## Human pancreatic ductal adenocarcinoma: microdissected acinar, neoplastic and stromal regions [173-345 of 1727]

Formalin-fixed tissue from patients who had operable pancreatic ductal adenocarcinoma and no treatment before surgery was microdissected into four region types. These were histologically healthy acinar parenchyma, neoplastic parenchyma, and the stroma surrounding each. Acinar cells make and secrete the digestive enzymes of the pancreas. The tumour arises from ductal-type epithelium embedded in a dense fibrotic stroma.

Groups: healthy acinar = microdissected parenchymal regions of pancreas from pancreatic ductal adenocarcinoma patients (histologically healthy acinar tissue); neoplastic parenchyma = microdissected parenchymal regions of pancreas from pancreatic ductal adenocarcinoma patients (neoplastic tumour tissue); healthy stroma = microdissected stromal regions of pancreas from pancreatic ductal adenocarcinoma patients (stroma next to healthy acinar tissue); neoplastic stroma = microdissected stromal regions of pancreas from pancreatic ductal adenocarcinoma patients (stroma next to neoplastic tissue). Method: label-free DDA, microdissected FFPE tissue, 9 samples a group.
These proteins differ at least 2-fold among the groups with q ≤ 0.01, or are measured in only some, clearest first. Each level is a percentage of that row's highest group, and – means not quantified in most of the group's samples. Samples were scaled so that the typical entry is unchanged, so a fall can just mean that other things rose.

Gene	Accession	Protein name	healthy acinar	neoplastic parenchyma	healthy stroma	neoplastic stroma
CCDC43	Q96MW1	Coiled-coil domain-containing protein 43	100	17	2	3
APOL1	O14791	Apolipoprotein L1	12	19	100	78
FAP	Q12884	Prolyl endopeptidase FAP	32	18	89	100
C4BPA	P04003	C4b-binding protein alpha chain	14	14	100	55
CD248	Q9HCU0	Endosialin	12	10	100	70
IGKC	P01834	Immunoglobulin kappa constant	11	48	67	100
APCS	P02743	Serum amyloid P-component	10	9	100	75
NQO1	P15559	NAD(P)H dehydrogenase [quinone] 1	12	100	43	67
P0DOX7	P0DOX7	Immunoglobulin kappa light chain	19	19	72	100
LGALS3BP	Q08380	Galectin-3-binding protein	17	100	35	48
RPS4X	P62701	Small ribosomal subunit protein eS4, X isoform	100	32	30	20
EMILIN1	Q9Y6C2	EMILIN-1	14	20	73	100
AKAP12	Q02952	A-kinase anchor protein 12	18	14	100	76
SRPX2	O60687	Sushi repeat-containing protein SRPX2	10	18	42	100
PCK2	Q16822	Phosphoenolpyruvate carboxykinase [GTP], mitochondrial	100	26	17	14
CP	P00450	Ceruloplasmin	15	17	100	85
OLFML1	Q6UWY5	Olfactomedin-like protein 1	11	13	100	94
MRPS27	Q92552	Small ribosomal subunit protein mS27	100	65	28	10
MRC2	Q9UBG0	C-type mannose receptor 2	21	16	100	88
EMC3	Q9P0I2	ER membrane protein complex subunit 3	100	76	10	21
TBC1D2B	Q9UPU7	TBC1 domain family member 2B	20	15	71	100
HLA-DPB1	P04440	HLA class II histocompatibility antigen, DP beta 1 chain	4	4	100	63
SLC43A1	O75387	Large neutral amino acids transporter small subunit 3	23	4	100	79
LRRC59	Q96AG4	Leucine-rich repeat-containing protein 59	100	17	17	19
CNRIP1	Q96F85	CB1 cannabinoid receptor-interacting protein 1	26	10	100	–
VTN	P04004	Vitronectin	12	11	95	100
APOB	P04114	Apolipoprotein B-100	22	18	100	75
FTH1	P02794	Ferritin heavy chain	60	20	93	100
FGG	P02679	Fibrinogen gamma chain	12	29	100	53
IGKV1D-33	P01593	Immunoglobulin kappa variable 1D-33	12	15	95	100
TMEM119	Q4V9L6	Transmembrane protein 119	21	10	100	71
MFAP2	P55001	Microfibrillar-associated protein 2	5	10	58	100
DMAP1	Q9NPF5	DNA methyltransferase 1-associated protein 1	100	9	–	–
FERMT2	Q96AC1	Fermitin family homolog 2	28	13	83	100
PALM	O75781	Paralemmin-1	7	100	30	27
LAMA2	P24043	Laminin subunit alpha-2	59	12	81	100
HSD17B8	Q92506	(3R)-3-hydroxyacyl-CoA dehydrogenase	100	48	11	16
C9	P02748	Complement component C9	30	15	100	80
IGHV4-4	A0A075B6R2	Immunoglobulin heavy variable 4-4	6	18	47	100
LAMC3	Q9Y6N6	Laminin subunit gamma-3	100	7	29	13
AMBP	P02760	Protein AMBP	24	14	100	68
MCEE	Q96PE7	Methylmalonyl-CoA epimerase, mitochondrial	100	18	–	11
IGHV1-69	P01742	Immunoglobulin heavy variable 1-69	11	11	91	100
IGFALS	P35858	Insulin-like growth factor-binding protein complex acid labile subunit	9	12	65	100
SPAG1	Q07617	Sperm-associated antigen 1	–	6	100	19
FHL1	Q13642	Four and a half LIM domains protein 1	20	13	100	100
NEXN	Q0ZGT2	Nexilin	21	13	92	100
PTPRA	P18433	Receptor-type tyrosine-protein phosphatase alpha	100	9	23	7
IGHG3	P01860	Immunoglobulin heavy constant gamma 3	22	12	100	94
PDLIM4	P50479	PDZ and LIM domain protein 4	16	24	57	100
IGFBP2	P18065	Insulin-like growth factor-binding protein 2	100	5	29	22
APOBEC2	Q9Y235	C->U-editing enzyme APOBEC-2	100	7	–	–
MXRA5	Q9NR99	Matrix-remodeling-associated protein 5	11	27	42	100
IGLV3-9	A0A075B6K5	Immunoglobulin lambda variable 3-9	11	13	80	100
LCP1	P13796	Plastin-2	28	25	100	84
MFGE8	Q08431	Lactadherin	28	11	41	100
CYB5A	P00167	Cytochrome b5	100	18	20	13
CMPK1	P30085	UMP-CMP kinase	36	100	26	26
OLFML3	Q9NRN5	Olfactomedin-like protein 3	10	20	78	100
RBP1	P09455	Retinol-binding protein 1	100	8	24	25
RPL6	Q02878	Large ribosomal subunit protein eL6	100	30	33	23
GTPBP4	Q9BZE4	GTP-binding protein 4	100	12	15	21
TST	Q16762	Thiosulfate sulfurtransferase	58	100	20	21
FLNA	P21333	Filamin-A	17	20	89	100
MICU1	Q9BPX6	Calcium uptake protein 1, mitochondrial	14	100	25	28
EPS8L3	Q8TE67	Epidermal growth factor receptor kinase substrate 8-like protein 3	7	100	19	20
CLDN18	P56856	Claudin-18	2	100	17	19
FHL2	Q14192	Four and a half LIM domains protein 2	11	60	73	100
LTBP3	Q9NS15	Latent-transforming growth factor beta-binding protein 3	23	5	62	100
FOLR2	P14207	Folate receptor beta	22	7	100	29
PTGIS	Q16647	Prostacyclin synthase	27	19	100	76
PGLYRP2	Q96PD5	N-acetylmuramoyl-L-alanine amidase	35	15	100	87
CBR1	P16152	Carbonyl reductase [NADPH] 1	23	21	91	100
PLG	P00747	Plasminogen	19	19	100	59
COL4A1	P02462	Collagen alpha-1(IV) chain	82	9	100	94
NPL	Q9BXD5	N-acetylneuraminate lyase	16	12	100	47
TF	P02787	Serotransferrin	26	21	89	100
EFEMP2	O95967	EGF-containing fibulin-like extracellular matrix protein 2	29	17	70	100
SERPINI2	O75830	Serpin I2	100	21	24	15
GALNT7	Q86SF2	N-acetylgalactosaminyltransferase 7	9	100	18	21
KBTBD11	O94819	Kelch repeat and BTB domain-containing protein 11	6	4	60	100
PPM1F	P49593	Protein phosphatase 1F	45	17	100	69
QSOX1	O00391	Sulfhydryl oxidase 1	13	24	52	100
COL8A2	P25067	Collagen alpha-2(VIII) chain	–	10	35	100
HMGCS2	P54868	Hydroxymethylglutaryl-CoA synthase, mitochondrial	4	100	5	9
FAM98A	Q8NCA5	Protein FAM98A	100	22	31	21
C8A	P07357	Complement component C8 alpha chain	15	16	81	100
JAK1	P23458	Tyrosine-protein kinase JAK1	8	19	100	47
FKBP10	Q96AY3	Peptidyl-prolyl cis-trans isomerase FKBP10	19	27	91	100
INPP1	P49441	Inositol polyphosphate 1-phosphatase	19	100	12	9
THBS4	P35443	Thrombospondin-4	23	9	100	89
SSR4	P51571	Translocon-associated protein subunit delta	100	20	21	20
DPEP1	P16444	Dipeptidase 1	100	11	36	53
BASP1	P80723	Brain acid soluble protein 1	11	9	100	95
MAP1B	P46821	Microtubule-associated protein 1B	26	17	88	100
CLU	P10909	Clusterin	30	20	89	100
DBN1	Q16643	Drebrin	19	23	85	100
ITGA5	P08648	Integrin alpha-5	19	11	40	100
ALDH1L2	Q3SY69	Mitochondrial 10-formyltetrahydrofolate dehydrogenase	100	24	29	29
AKAP8	O43823	A-kinase anchor protein 8	18	100	13	12
CLIC3	O95833	Chloride intracellular channel protein 3	6	100	32	72
COL3A1	P02461	Collagen alpha-1(III) chain	7	16	100	76
SFRP1	Q8N474	Secreted frizzled-related protein 1	100	8	89	37
KRT19	P08727	Keratin, type I cytoskeletal 19	19	100	17	22
CAVIN3	Q969G5	Caveolae-associated protein 3	15	13	74	100
ODR4	Q5SWX8	Protein odr-4 homolog	100	45	30	13
UBXN6	Q9BZV1	UBX domain-containing protein 6	87	7	86	100
LYZ	P61626	Lysozyme C	12	100	27	46
LTBP4	Q8N2S1	Latent-transforming growth factor beta-binding protein 4	17	19	74	100
THBS1	P07996	Thrombospondin-1	12	12	36	100
CORO1A	P31146	Coronin-1A	24	15	100	71
USP47	Q96K76	Ubiquitin carboxyl-terminal hydrolase 47	100	27	25	14
PPIF	P30405	Peptidyl-prolyl cis-trans isomerase F, mitochondrial	100	45	15	17
POLR1E	Q9GZS1	DNA-directed RNA polymerase I subunit RPA49	100	12	19	–
USH1C	Q9Y6N9	Harmonin	8	5	100	53
ALB	P02768	Albumin	27	22	100	97
HSPG2	P98160	Basement membrane-specific heparan sulfate proteoglycan core protein	73	17	100	74
FTL	P02792	Ferritin light chain	20	28	87	100
EPHX2	P34913	Bifunctional epoxide hydrolase 2	100	13	16	29
STRN4	Q9NRL3	Striatin-4	5	2	76	100
CNN1	P51911	Calponin-1	9	13	65	100
RETSAT	Q6NUM9	All-trans-retinol 13,14-reductase	47	100	18	12
CUZD1	Q86UP6	CUB and zona pellucida-like domain-containing protein 1	100	14	11	15
NRCAM	Q92823	Neuronal cell adhesion molecule	100	9	55	48
NCLN	Q969V3	BOS complex subunit NCLN	100	23	34	32
APPL1	Q9UKG1	DCC-interacting protein 13-alpha	100	19	44	29
SORD	Q00796	Sorbitol dehydrogenase	38	100	21	22
SERPINH1	P50454	Serpin H1	20	18	54	100
FGL2	Q14314	Fibroleukin	22	12	100	90
IGKV2D-24	A0A075B6R9	Probable non-functional immunoglobulin kappa variable 2D-24	22	15	100	65
HTRA1	Q92743	Serine protease HTRA1	9	15	12	100
CBX1	P83916	Chromobox protein homolog 1	100	30	–	11
IGHG4	P01861	Immunoglobulin heavy constant gamma 4	22	14	100	89
PALM2AKAP2	Q9Y2D5	PALM2-AKAP2 fusion protein	15	48	60	100
AGR3	Q8TD06	Anterior gradient protein 3	9	100	13	16
RPS29	P62273	Small ribosomal subunit protein uS14	100	32	13	20
BCAM	P50895	Basal cell adhesion molecule	100	13	73	50
CHID1	Q9BWS9	Chitinase domain-containing protein 1	100	18	24	31
GGH	Q92820	Gamma-glutamyl hydrolase	16	17	30	100
TRIM16	O95361	Tripartite motif-containing protein 16	6	100	24	24
CMTM3	Q96MX0	CKLF-like MARVEL transmembrane domain-containing protein 3	16	21	46	100
ABAT	P80404	4-aminobutyrate aminotransferase, mitochondrial	100	16	22	24
LMCD1	Q9NZU5	LIM and cysteine-rich domains protein 1	25	20	64	100
HPGD	P15428	15-hydroxyprostaglandin dehydrogenase [NAD(+)]	3	100	30	19
SLC12A9	Q9BXP2	Solute carrier family 12 member 9	42	7	100	8
TNS1	Q9HBL0	Tensin-1	49	18	66	100
ARHGEF5	Q12774	Rho guanine nucleotide exchange factor 5	8	15	100	69
MMP2	P08253	72 kDa type IV collagenase	15	15	93	100
SNTB1	Q13884	Beta-1-syntrophin	100	21	26	28
PDLIM7	Q9NR12	PDZ and LIM domain protein 7	17	28	86	100
NDUFB1	O75438	NADH dehydrogenase [ubiquinone] 1 beta subcomplex subunit 1	100	60	16	29
HPR	P00739	Haptoglobin-related protein	8	19	100	66
TESC	Q96BS2	Calcineurin B homologous protein 3	79	100	33	12
IGKV3-20	P01619	Immunoglobulin kappa variable 3-20	14	9	55	100
SRPRB	Q9Y5M8	Signal recognition particle receptor subunit beta	100	22	32	30
IGLL5	B9A064	Immunoglobulin lambda-like polypeptide 5	19	25	100	91
ZNF326	Q5BKZ1	DBIRD complex subunit ZNF326	100	54	9	–
CNTN1	Q12860	Contactin-1	7	18	27	100
F2	P00734	Prothrombin	30	18	100	66
SPRYD4	Q8WW59	SPRY domain-containing protein 4	24	11	100	44
MAN1A1	P33908	Mannosyl-oligosaccharide 1,2-alpha-mannosidase IA	100	11	30	23
P4HB	P07237	Protein disulfide-isomerase	100	25	39	29
LAMB1	P07942	Laminin subunit beta-1	100	26	73	83
NT5DC2	Q9H857	5'-nucleotidase domain-containing protein 2	9	23	49	100
QSOX2	Q6ZRP7	Sulfhydryl oxidase 2	100	8	6	7
ITIH4	Q14624	Inter-alpha-trypsin inhibitor heavy chain H4	30	16	100	74
AQP1	P29972	Aquaporin-1	100	10	46	35
CEACAM5	P06731	Cell adhesion molecule CEACAM5	14	100	27	59
FSTL1	Q12841	Follistatin-related protein 1	12	25	70	100
HINT2	Q9BX68	Adenosine 5'-monophosphoramidase HINT2	100	43	22	16
GPC6	Q9Y625	Glypican-6	8	7	52	100
HBA1	P69905	Hemoglobin subunit alpha	56	10	100	30
GPX8	Q8TED1	Probable glutathione peroxidase 8	15	36	54	100